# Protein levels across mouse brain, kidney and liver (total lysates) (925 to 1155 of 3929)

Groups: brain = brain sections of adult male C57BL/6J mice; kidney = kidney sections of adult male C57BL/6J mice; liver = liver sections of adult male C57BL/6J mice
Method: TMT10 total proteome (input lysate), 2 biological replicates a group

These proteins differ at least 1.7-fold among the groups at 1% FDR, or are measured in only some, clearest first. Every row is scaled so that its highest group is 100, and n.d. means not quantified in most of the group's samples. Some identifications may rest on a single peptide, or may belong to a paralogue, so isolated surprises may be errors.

Cpt1c – Palmitoyl thioesterase CPT1C [Q8BGD5] [brain = 100, kidney = 17, liver = 13]
Cdhr2 – Cadherin-related family member 2 [E9Q7P9] [brain = 17, kidney = 100, liver = 18]
Myo1c – Unconventional myosin-Ic [Q9WTI7] [brain = 17, kidney = 100, liver = 42]
Tnfaip8l3 – Tumor necrosis factor alpha-induced protein 8-like protein 3 [Q3TBL6] [brain = 100, kidney = 15, liver = 13]
Hoga1 – 4-hydroxy-2-oxoglutarate aldolase, mitochondrial [Q9DCU9] [brain = 12, kidney = 100, liver = 71]
Tspan8 – Tetraspanin-8 [Q8R3G9] [brain = 9, kidney = 100, liver = 11]
Kalrn – Kalirin [A2CG49] [brain = 100, kidney = 21, liver = 18]
Slc44a1 – Choline transporter-like protein 1 [A2AMH4] [brain = 100, kidney = 29, liver = 16]
Rab27b – RAB27b, member RAS oncogene family, isoform CRA_a [Q549X4] [brain = 100, kidney = 24, liver = 10]
Vill – Villin-like protein [G5E8C6] [brain = 15, kidney = 100, liver = 16]
Sqor – Sulfide:quinone oxidoreductase, mitochondrial [Q9R112] [brain = 17, kidney = 100, liver = 69]
Stk39 – STE20/SPS1-related proline-alanine-rich protein kinase [A2AQL0] [brain = 100, kidney = 43, liver = 17]
Syt12 – Synaptotagmin XII [Q14AG7] [brain = 100, kidney = 17, liver = 20]
Snph – Syntaphilin [Q80U23] [brain = 100, kidney = 20, liver = 15]
Rmdn2 – Regulator of microtubule dynamics protein 2 [Q8BSE0] [brain = 15, kidney = 13, liver = 100]
Msra – Mitochondrial peptide methionine sulfoxide reductase [Q9D6Y7] [brain = 16, kidney = 100, liver = 87]
Cgnl1 – Cingulin-like protein 1 [Q6AW69] [brain = 16, kidney = 100, liver = 39]
Osbp2 – Oxysterol-binding protein [Q5QNQ4] [brain = 100, kidney = 17, liver = 7]
Pecr – Peroxisomal trans-2-enoyl-CoA reductase [Q3UXD9] [brain = 14, kidney = 100, liver = 32]
Adgrl3 – Adhesion G protein-coupled receptor L3 [D3Z634] [brain = 100, kidney = 17, liver = 14]
Glul – Glutamine synthetase [P15105] [brain = 100, kidney = 17, liver = 87]
Acot4 – Acyl-CoA thioesterase 4 [Q14DI6] [brain = 16, kidney = 100, liver = 40]
Tmod2 – Tropomodulin-2 [Q9JKK7] [brain = 100, kidney = 21, liver = 12]
Slc26a1 – Sulfate anion transporter 1 [G5E8U1] [brain = 18, kidney = 76, liver = 100]
Miox – Inositol oxygenase [F7CHR4] [brain = 16, kidney = 100, liver = 19]
Selenbp1 – Methanethiol oxidase [P17563] [brain = 17, kidney = 100, liver = 85]
Cdh11 – Cadherin-11 [P55288] [brain = 100, kidney = 39, liver = 14]
Slc25a20 – Mitochondrial carnitine/acylcarnitine carrier protein [Q9Z2Z6] [brain = 18, kidney = 55, liver = 100]
Fmo1 – Flavin-containing monooxygenase 1 [P50285] [brain = 17, kidney = 100, liver = 75]
Rab6b – Ras-related protein Rab-6B [P61294] [brain = 100, kidney = 17, liver = 17]
Calb2 – Calretinin [Q08331] [brain = 100, kidney = 20, liver = 19]
Stra6l – Stimulated by retinoic acid gene 6 protein-like [Q9DBN1] [brain = 11, kidney = 26, liver = 100]
Lama5 – Laminin subunit alpha-5 [Q61001] [brain = 24, kidney = 100, liver = 16]
Dlg3 – Disks large homolog 3 [A2BEE9] [brain = 100, kidney = 18, liver = 20]
Erap1 – Endoplasmic reticulum aminopeptidase 1 [Q9EQH2] [brain = 14, kidney = 23, liver = 100]
Atp6v1c2 – V-type proton ATPase subunit C 2 [Q99L60] [brain = 16, kidney = 100, liver = 17]
Cldn2 – Claudin-2 [O88552] [brain = 12, kidney = 100, liver = 15]
Cyb5r3 – NADH-cytochrome b5 reductase 3 [Q9DCN2] [brain = 18, kidney = 33, liver = 100]
Kcnip4 – Kv channel-interacting protein 4 [Q3UFC0] [brain = 100, kidney = 15, liver = 15]
Psmb8 – Proteasome subunit beta type-8 [P28063] [brain = 15, kidney = 18, liver = 100]
Acsm5 – Acyl-coenzyme A synthetase ACSM5, mitochondrial [Q8BGA8] [brain = 17, kidney = 100, liver = 69]
Bsnd – Barttin [Q8VIM4] [brain = 16, kidney = 100, liver = 25]
Mvp – Major vault protein [E9Q3X0] [brain = 18, kidney = 34, liver = 100]
Slc7a5 – Large neutral amino acids transporter small subunit 1 [Q9Z127] [brain = 100, kidney = 15, liver = 20]
Ap2a1 – AP-2 complex subunit alpha-1 [P17426] [brain = 100, kidney = 22, liver = 19]
Inpp4a – Type I inositol 3,4-bisphosphate 4-phosphatase [D3YUD3] [brain = 100, kidney = 17, liver = 21]
Camk1d – Calcium/calmodulin-dependent protein kinase type 1D [Q8BW96] [brain = 100, kidney = 15, liver = 25]
Ccdc136 – Coiled-coil domain-containing protein 136 [A0A0N4SW14] [brain = 100, kidney = 11, liver = 20]
Ddx25 – ATP-dependent RNA helicase DDX25 [Q9QY15] [brain = 7, kidney = 14, liver = 100]
Cacng3 – Voltage-dependent calcium channel gamma-3 subunit [Q9JJV5] [brain = 100, kidney = 14, liver = 12]
Ttpa – Alpha-tocopherol transfer protein [Q499J3] [brain = 14, kidney = 14, liver = 100]
Elavl3 – ELAV-like protein 3 [Q60900] [brain = 100, kidney = 23, liver = 12]
Tmem56 – Transmembrane protein 56 [D3Z3E6] [brain = 34, kidney = 14, liver = 100]
Dzank1 – Double zinc ribbon and ankyrin repeat-containing protein 1 [E9Q4Z6] [brain = 100, kidney = 24, liver = 16]
Sipa1l2 – Signal-induced proliferation-associated 1-like protein 2 [Q80TE4] [brain = 100, kidney = 14, liver = 15]
Pdia6 – Protein disulfide-isomerase A6 [Q3TML0] [brain = 17, kidney = 24, liver = 100]
Mapre2 – Microtubule-associated protein RP/EB family member 2 [D3YYK8] [brain = 100, kidney = 28, liver = 18]
Ipcef1 – Interactor protein for cytohesin exchange factors 1 [Q5DU31] [brain = 100, kidney = 24, liver = 11]
Kif1a – Kinesin family member 1A [G3UW47] [brain = 100, kidney = 20, liver = 19]
Glod5 – Glyoxalase domain-containing protein 5 [Q9D8I3] [brain = 93, kidney = 100, liver = 11]
Gstm1 – Glutathione S-transferase Mu 1 [A2AE89] [brain = 16, kidney = 26, liver = 100]
Astn1 – Astrotactin-1 [A0A0A6YWE6] [brain = 100, kidney = 19, liver = 15]
Gipc2 – PDZ domain-containing protein GIPC2 [Q9Z2H7] [brain = 14, kidney = 100, liver = 12]
Mdga2 – MAM domain-containing glycosylphosphatidylinositol anchor protein 2 [B2RQF5] [brain = 100, kidney = 14, liver = 15]
Pyroxd2 – Pyridine nucleotide-disulfide oxidoreductase domain-containing protein 2 [Q3U4I7] [brain = 16, kidney = 100, liver = 23]
Ifi204 – Interferon-activable protein 204 [E9QKL6] [brain = 15, kidney = 57, liver = 100]
Sgsm1 – Small G protein signaling modulator 1 [B2RQR5] [brain = 100, kidney = 21, liver = 18]
Atp6v1a – V-type proton ATPase catalytic subunit A [P50516] [brain = 100, kidney = 70, liver = 18]
Reep6 – Receptor expression-enhancing protein 6 [Q9JM62] [brain = 18, kidney = 24, liver = 100]
Tmem86b – Lysoplasmalogenase TMEM86B [Q497J1] [brain = 9, kidney = 17, liver = 100]
Cntnap1 – Contactin-associated protein 1 [O54991] [brain = 100, kidney = 17, liver = 31]
Sec63 – Translocation protein SEC63 homolog [Q8VHE0] [brain = 17, kidney = 31, liver = 100]
Cpt1a – Carnitine O-palmitoyltransferase 1, liver isoform [P97742] [brain = 18, kidney = 100, liver = 64]
Atp2b3 – Calcium-transporting ATPase [A2ALL9] [brain = 100, kidney = 16, liver = 20]
Aldh1a7 – Aldehyde dehydrogenase family 1, subfamily A7 [B2RTL5] [brain = 16, kidney = 24, liver = 100]
Agap2 – Arf-GAP with GTPase, ANK repeat and PH domain-containing protein 2 [Q3UHD9] [brain = 100, kidney = 21, liver = 19]
Ostc – Oligosaccharyltransferase complex subunit OSTC [Q78XF5] [brain = 12, kidney = 21, liver = 100]
Gdpd1 – Lysophospholipase D GDPD1 [Q9CRY7] [brain = 100, kidney = 15, liver = 26]
Ano6 – Anoctamin-6 [Q6P9J9] [brain = 23, kidney = 100, liver = 19]
Acot9 – Acyl-coenzyme A thioesterase 9, mitochondrial [Q9R0X4] [brain = 52, kidney = 100, liver = 19]
Kl – Klotho [O35082] [brain = 17, kidney = 100, liver = 12]
Ajm1 – Apical junction component 1 homolog [A2AJA9] [brain = 100, kidney = 17, liver = 19]
Slc16a10 – Monocarboxylate transporter 10 [Q3U9N9] [brain = 16, kidney = 64, liver = 100]
Dcxr – L-xylulose reductase [Q91X52] [brain = 16, kidney = 100, liver = 95]
Egfr – Epidermal growth factor receptor [Q01279] [brain = 20, kidney = 18, liver = 100]
Srgap3 – SLIT-ROBO Rho GTPase-activating protein 3 [E9QN14] [brain = 100, kidney = 20, liver = 20]
Anxa4 – Annexin A4 [P97429] [brain = 20, kidney = 100, liver = 95]
Stt3a – Dolichyl-diphosphooligosaccharide--protein glycosyltransferase subunit STT3A [P46978] [brain = 17, kidney = 33, liver = 100]
Syngap1 – Ras/Rap GTPase-activating protein SynGAP [A0A0J9YVH8] [brain = 100, kidney = 23, liver = 19]
Ppic – Peptidyl-prolyl cis-trans isomerase C [P30412] [brain = 12, kidney = 100, liver = 15]
Aldh4a1 – Delta-1-pyrroline-5-carboxylate dehydrogenase, mitochondrial [Q8CHT0] [brain = 17, kidney = 100, liver = 81]
Isyna1 – Inositol-3-phosphate synthase 1 [Q9JHU9] [brain = 100, kidney = 51, liver = 18]
Cfap54 – Cilia- and flagella-associated protein 54 [Q8C6S9] [brain = 16, kidney = 13, liver = 100]
Emcn – Endomucin [Q9R0H2] [brain = 9, kidney = 100, liver = 9]
Clta – Clathrin light chain A [B1AWD8] [brain = 100, kidney = 24, liver = 16]
Rapgef2 – Rap guanine nucleotide exchange factor 2 [A0A0A6YWG7] [brain = 100, kidney = 21, liver = 16]
Pitpnm1 – Membrane-associated phosphatidylinositol transfer protein 1 [O35954] [brain = 100, kidney = 19, liver = 22]
Car12 – Carbonic anhydrase 12 [A0A0R4J0W4] [brain = 17, kidney = 100, liver = 19]
Slc6a8 – Transporter [E9Q151] [brain = 41, kidney = 100, liver = 15]
Hspa12a – Heat shock 70 kDa protein 12A [Q8K0U4] [brain = 100, kidney = 26, liver = 20]
Plch2 – 1-phosphatidylinositol 4,5-bisphosphate phosphodiesterase eta-2 [A2AP18] [brain = 100, kidney = 20, liver = 15]
Pcdh10 – Protein Pcdh10 [E9PX28] [brain = 100, kidney = 13, liver = 20]
Tm7sf2 – Delta(14)-sterol reductase [E0CYD6] [brain = 13, kidney = 5, liver = 100]
Aspdh – Aspartate dehydrogenase domain-containing protein [Q9DCQ2] [brain = 17, kidney = 47, liver = 100]
Adam23 – Disintegrin and metalloproteinase domain-containing protein 23 [Q9R1V7] [brain = 100, kidney = 17, liver = 24]
Abca5 – Cholesterol transporter ABCA5 [Q8K448] [brain = 100, kidney = 31, liver = 16]
Pdia4 – Protein disulfide-isomerase A4 [A0A0R4J0Z1] [brain = 18, kidney = 31, liver = 100]
Cd47 – Leukocyte surface antigen CD47 [Q61735] [brain = 100, kidney = 32, liver = 19]
Syt7 – Synaptotagmin-7 [Q9R0N7] [brain = 100, kidney = 22, liver = 19]
Prkce – Protein kinase C epsilon type [P16054] [brain = 100, kidney = 23, liver = 17]
Necab1 – N-terminal EF-hand calcium-binding protein 1 [Q8BG18] [brain = 100, kidney = 14, liver = 38]
Shank2 – SH3 and multiple ankyrin repeat domains protein 2 [D3Z5K9] [brain = 100, kidney = 31, liver = 18]
Lgalsl – Galectin-related protein [Q8VED9] [brain = 100, kidney = 18, liver = 20]
Adap1 – Protein Adap1 [E9PY16] [brain = 100, kidney = 18, liver = 15]
Adcy2 – Adenylate cyclase type 2 [Q3V1Q3] [brain = 100, kidney = 16, liver = 14]
Gjc3 – Gap junction gamma-3 protein [Q921C1] [brain = 100, kidney = 12, liver = 65]
Itga6 – Integrin alpha-6 [Q61739] [brain = 29, kidney = 100, liver = 19]
Abcc3 – Canalicular multispecific organic anion transporter 2 [A0A0R4J015] [brain = 18, kidney = 22, liver = 100]
Glra1 – Glycine receptor subunit alpha-1 [Q5NCU0] [brain = 100, kidney = 21, liver = 12]
Elfn2 – Protein phosphatase 1 regulatory subunit 29 [Q68FM6] [brain = 100, kidney = 16, liver = 19]
Fam169a – Soluble lamin-associated protein of 75 kDa [Q5XG69] [brain = 100, kidney = 13, liver = 17]
Kcna6 – Potassium voltage-gated channel subfamily A member 6 [Q61923] [brain = 100, kidney = 12, liver = 18]
Col14a1 – Collagen alpha-1(XIV) chain [B7ZNH7] [brain = 18, kidney = 100, liver = 55]
Dpy19l1 – Protein C-mannosyl-transferase DPY19L1 [A6X919] [brain = 100, kidney = 14, liver = 69]
E9PW43 – Protein Gm10320 [brain = 16, kidney = 27, liver = 100]
Bgn – Biglycan [P28653] [brain = 18, kidney = 100, liver = 46]
Ak5 – Adenylate kinase isoenzyme 5 [Q920P5] [brain = 100, kidney = 18, liver = 20]
Lcp1 – Plastin-2 [Q61233] [brain = 19, kidney = 48, liver = 100]
Ifi47 – GTP-binding protein [Q61635] [brain = 18, kidney = 24, liver = 100]
Gch1 – GTP cyclohydrolase 1 [Q05915] [brain = 25, kidney = 13, liver = 100]
Pgbd5 – PiggyBac transposable element-derived protein 5 [D3YZI9] [brain = 100, kidney = 18, liver = 18]
Mup20 – Major urinary protein 20 [Q5FW60] [brain = 16, kidney = 21, liver = 100]
Pcbd1 – Pterin-4-alpha-carbinolamine dehydratase [P61458] [brain = 18, kidney = 88, liver = 100]
Polr3a – DNA-directed RNA polymerase subunit [B2RXC6] [brain = 100, kidney = 19, liver = 12]
Acsl1 – Long-chain-fatty-acid--CoA ligase 1 [D3Z041] [brain = 14, kidney = 29, liver = 100]
Prrt1 – Proline-rich transmembrane protein 1 [A2CG20] [brain = 100, kidney = 16, liver = 21]
Setd7 – Histone-lysine N-methyltransferase SETD7 [Q8VHL1] [brain = 100, kidney = 19, liver = 21]
Ttc7b – Tetratricopeptide repeat protein 7B [E9Q6P5] [brain = 100, kidney = 19, liver = 23]
Abhd14b – Protein ABHD14B [A0A087WPF8] [brain = 18, kidney = 100, liver = 81]
Olfm1 – Noelin [O88998] [brain = 100, kidney = 16, liver = 19]
Bace1 – Beta-secretase 1 [F6TV37] [brain = 100, kidney = 15, liver = 22]
Cd200 – OX-2 membrane glycoprotein [E9PZI9] [brain = 100, kidney = 38, liver = 14]
Mmrn2 – Multimerin-2 [A6H6E2] [brain = 15, kidney = 100, liver = 26]
Slc35a3 – UDP-N-acetylglucosamine transporter [D3YXZ7] [brain = 20, kidney = 100, liver = 99]
Cacna2d3 – Voltage-dependent calcium channel subunit alpha-2/delta-3 [Q9Z1L5] [brain = 100, kidney = 19, liver = 20]
Dgkb – Diacylglycerol kinase beta [Q6NS52] [brain = 100, kidney = 19, liver = 18]
Hm13 – Signal peptide peptidase [Q9D8V0] [brain = 18, kidney = 42, liver = 100]
Tpk1 – Thiamine pyrophosphokinase 1 [Q9R0M5] [brain = 13, kidney = 100, liver = 36]
Psme1 – Proteasome activator complex subunit 1 [G3UXZ5] [brain = 16, kidney = 30, liver = 100]
Atl1 – Atlastin-1 [Q8BH66] [brain = 100, kidney = 20, liver = 24]
Kcnq2 – Potassium voltage-gated channel subfamily KQT member 2 [A0A0G2JFQ2] [brain = 100, kidney = 16, liver = 22]
Sdr39u1 – Epimerase family protein SDR39U1 [Q5M8N4] [brain = 39, kidney = 100, liver = 19]
Cyp8b1 – 7-alpha-hydroxycholest-4-en-3-one 12-alpha-hydroxylase [A0A0R4J0N7] [brain = 14, kidney = 12, liver = 100]
Rpl18 – Large ribosomal subunit protein eL18 [P35980] [brain = 17, kidney = 48, liver = 100]
Myef2 – Myelin expression factor 2 [A2ATP5] [brain = 100, kidney = 41, liver = 17]
Tmem65 – Transmembrane protein 65 [Q4VAE3] [brain = 100, kidney = 41, liver = 16]
Src – Proto-oncogene tyrosine-protein kinase Src [P05480] [brain = 100, kidney = 37, liver = 19]
Ppib – Peptidyl-prolyl cis-trans isomerase B [P24369] [brain = 20, kidney = 46, liver = 100]
Mast1 – Microtubule-associated serine/threonine-protein kinase 1 [Q9R1L5] [brain = 100, kidney = 20, liver = 13]
Msn – Moesin [P26041] [brain = 20, kidney = 100, liver = 31]
Col1a1 – Collagen alpha-1(I) chain [P11087] [brain = 14, kidney = 100, liver = 52]
Grin2b – Glutamate receptor ionotropic, NMDA 2B [G3X9V4] [brain = 100, kidney = 18, liver = 28]
Inpp5a – Inositol polyphosphate-5-phosphatase A [Q7TNC9] [brain = 100, kidney = 28, liver = 17]
Kcnd3 – A-type voltage-gated potassium channel KCND3 [Q9Z0V1] [brain = 100, kidney = 15, liver = 16]
Rftn2 – Raftlin-2 [Q8CHX7] [brain = 100, kidney = 19, liver = 33]
Chpt1 – Cholinephosphotransferase 1 [D3YU39] [brain = 18, kidney = 100, liver = 28]
Ehd4 – EH domain-containing protein 4 [Q3TM70] [brain = 25, kidney = 100, liver = 19]
Gimap4 – GTPase IMAP family member 4 [Q99JY3] [brain = 19, kidney = 89, liver = 100]
Acad10 – Acyl-CoA dehydrogenase family member 10 [Q8K370] [brain = 19, kidney = 100, liver = 77]
Ppp1r9a – Protein Ppp1r9a [H3BJD6] [brain = 100, kidney = 22, liver = 18]
Kif2a – Kinesin-like protein [E0CZ72] [brain = 100, kidney = 20, liver = 18]
Cyp39a1 – 24-hydroxycholesterol 7-alpha-hydroxylase [Q544S6] [brain = 13, kidney = 25, liver = 100]
Cacna1e – Voltage-dependent R-type calcium channel subunit alpha-1E [A0A087WS83] [brain = 100, kidney = 20, liver = 23]
Clic1 – Chloride intracellular channel protein [Q542F1] [brain = 18, kidney = 100, liver = 25]
Katnb1 – Katanin p80 WD40 repeat-containing subunit B1 [Q8BG40] [brain = 100, kidney = 27, liver = 19]
Fabp7 – Fatty acid-binding protein, brain [E9Q0H6] [brain = 100, kidney = 20, liver = 20]
Fmo4 – Dimethylaniline monooxygenase [N-oxide-forming] 4 [Q8VHG0] [brain = 18, kidney = 100, liver = 38]
Gpt2 – Alanine aminotransferase 2 [Q8BGT5] [brain = 25, kidney = 14, liver = 100]
Acbd5 – Acyl-CoA-binding domain-containing protein 5 [E9QNH7] [brain = 20, kidney = 33, liver = 100]
Hpgd – 15-hydroxyprostaglandin dehydrogenase [NAD(+)] [Q8VCC1] [brain = 13, kidney = 10, liver = 100]
Hrg – Histidine-rich glycoprotein [A0A0R4J039] [brain = 16, kidney = 55, liver = 100]
Hpca – Neuron-specific calcium-binding protein hippocalcin [E9PV73] [brain = 100, kidney = 23, liver = 10]
Pcmt1 – Protein-L-isoaspartate O-methyltransferase [E0CYV0] [brain = 100, kidney = 23, liver = 20]
Psat1 – Phosphoserine aminotransferase [Q543K5] [brain = 100, kidney = 29, liver = 18]
Pbld1 – Phenazine biosynthesis-like domain-containing protein 2 [K3W4L7] [brain = 18, kidney = 71, liver = 100]
Rtn4 – Reticulon-4 [Q99P72] [brain = 100, kidney = 24, liver = 21]
Trim25 – E3 ubiquitin/ISG15 ligase TRIM25 [Q5SU71] [brain = 21, kidney = 90, liver = 100]
Kctd4 – BTB/POZ domain-containing protein KCTD4 [Q9D7X1] [brain = 100, kidney = 12, liver = 18]
Folh1 – Glutamate carboxypeptidase 2 [O35409] [brain = 44, kidney = 100, liver = 20]
Gabra3 – Gamma-aminobutyric acid receptor subunit alpha-3 [B1AVY2] [brain = 100, kidney = 18, liver = 19]
Nat8f3 – N-acetyltransferase family 8 member 3 [Q9JIY8] [brain = 17, kidney = 100, liver = 17]
Aldh1b1 – Aldehyde dehydrogenase X, mitochondrial [Q9CZS1] [brain = 30, kidney = 18, liver = 100]
Pfkfb1 – 6-phosphofructo-2-kinase/fructose-2,6-bisphosphatase 1 [P70266] [brain = 18, kidney = 23, liver = 100]
Slc6a9 – Sodium- and chloride-dependent glycine transporter 1 [P28571] [brain = 100, kidney = 18, liver = 19]
Tuba4a – Tubulin alpha-4A chain [A0A0A0MQA5] [brain = 100, kidney = 29, liver = 20]
Gss – Glutathione synthetase [P51855] [brain = 19, kidney = 100, liver = 34]
Sez6l – Seizure 6-like protein [A0A0G2JFG4] [brain = 100, kidney = 16, liver = 16]
Slc12a2 – Solute carrier family 12 member 2 [E9QM38] [brain = 100, kidney = 24, liver = 21]
Tmem178b – Protein Tmem178b [M0QWJ9] [brain = 100, kidney = n.d., liver = 10]
Wasf1 – Actin-binding protein WASF1 [Q8R5H6] [brain = 100, kidney = 20, liver = 16]
Adgrb1 – Adhesion G protein-coupled receptor B1 [Q3UHD1] [brain = 100, kidney = 19, liver = 24]
Kyat3 – Kynurenine--oxoglutarate transaminase 3 [Q71RI9] [brain = 21, kidney = 63, liver = 100]
Sec24d – Protein Sec24d [Q6NXL1] [brain = 21, kidney = 26, liver = 100]
Micall1 – MICAL-like protein 1 [Q8BGT6] [brain = 17, kidney = 11, liver = 100]
Epb41l5 – Band 4.1-like protein 5 [Q8BGS1] [brain = 19, kidney = 100, liver = 69]
Gldc – Glycine dehydrogenase (decarboxylating), mitochondrial [Q91W43] [brain = 20, kidney = 31, liver = 100]
Cadm1 – Cell adhesion molecule 1 [E9PYN1] [brain = 100, kidney = 27, liver = 18]
Nbea – Neurobeachin [Q9EPN1] [brain = 100, kidney = 23, liver = 19]
Prom2 – Prominin-2 [Q3UUY6] [brain = 12, kidney = 100, liver = 18]
Flnb – Filamin-B [Q80X90] [brain = 21, kidney = 100, liver = 60]
Kcna4 – Potassium voltage-gated channel subfamily A member 4 [Q61423] [brain = 100, kidney = 17, liver = 20]
Plscr2 – Phospholipid scramblase 2 [Q9DCW2] [brain = 13, kidney = 100, liver = 19]
Nova1 – RNA-binding protein Nova-1 [Q9JKN6] [brain = 100, kidney = 18, liver = 15]
Atp6v1h – V-type proton ATPase subunit H [Q8BVE3] [brain = 64, kidney = 100, liver = 20]
Hsd17b11 – Estradiol 17-beta-dehydrogenase 11 [Q9EQ06] [brain = 20, kidney = 100, liver = 74]
Camk4 – Calcium/calmodulin-dependent protein kinase type IV [P08414] [brain = 100, kidney = 19, liver = 24]
Tst – Thiosulfate sulfurtransferase [P52196] [brain = 20, kidney = 41, liver = 100]
Slc16a7 – Monocarboxylate transporter 2 [O70451] [brain = 18, kidney = 100, liver = 23]
Efr3b – Protein EFR3 homolog B [Q6ZQ18] [brain = 100, kidney = 27, liver = 20]
Lrrc59 – Leucine-rich repeat-containing protein 59 [Q922Q8] [brain = 18, kidney = 24, liver = 100]
Atp2b4 – Calcium-transporting ATPase [E9Q828] [brain = 100, kidney = 23, liver = 19]
Idh1 – Isocitrate dehydrogenase [NADP] cytoplasmic [O88844] [brain = 19, kidney = 65, liver = 100]
Kcnj3 – G protein-activated inward rectifier potassium channel 1 [P63250] [brain = 100, kidney = 14, liver = 10]
Lsr – Lipolysis-stimulated lipoprotein receptor [Q99KG5] [brain = 17, kidney = 45, liver = 100]
Fdft1 – Squalene synthase [P53798] [brain = 29, kidney = 17, liver = 100]
Adissp – Protein 1700037H04Rik [F8WIU1] [brain = 100, kidney = 37, liver = 17]
Rpl32 – Large ribosomal subunit protein eL32 [P62911] [brain = 17, kidney = 61, liver = 100]
Afmid – Kynurenine formamidase [Q8K4H1] [brain = 18, kidney = 42, liver = 100]
Agxt2 – Alanine--glyoxylate aminotransferase 2, mitochondrial [H7BWY3] [brain = 19, kidney = 71, liver = 100]
Ttc36 – Tetratricopeptide repeat protein 36 [Q8VBW8] [brain = 15, kidney = 32, liver = 100]
Ppm1h – Protein phosphatase 1H [Q3UYC0] [brain = 100, kidney = 60, liver = 20]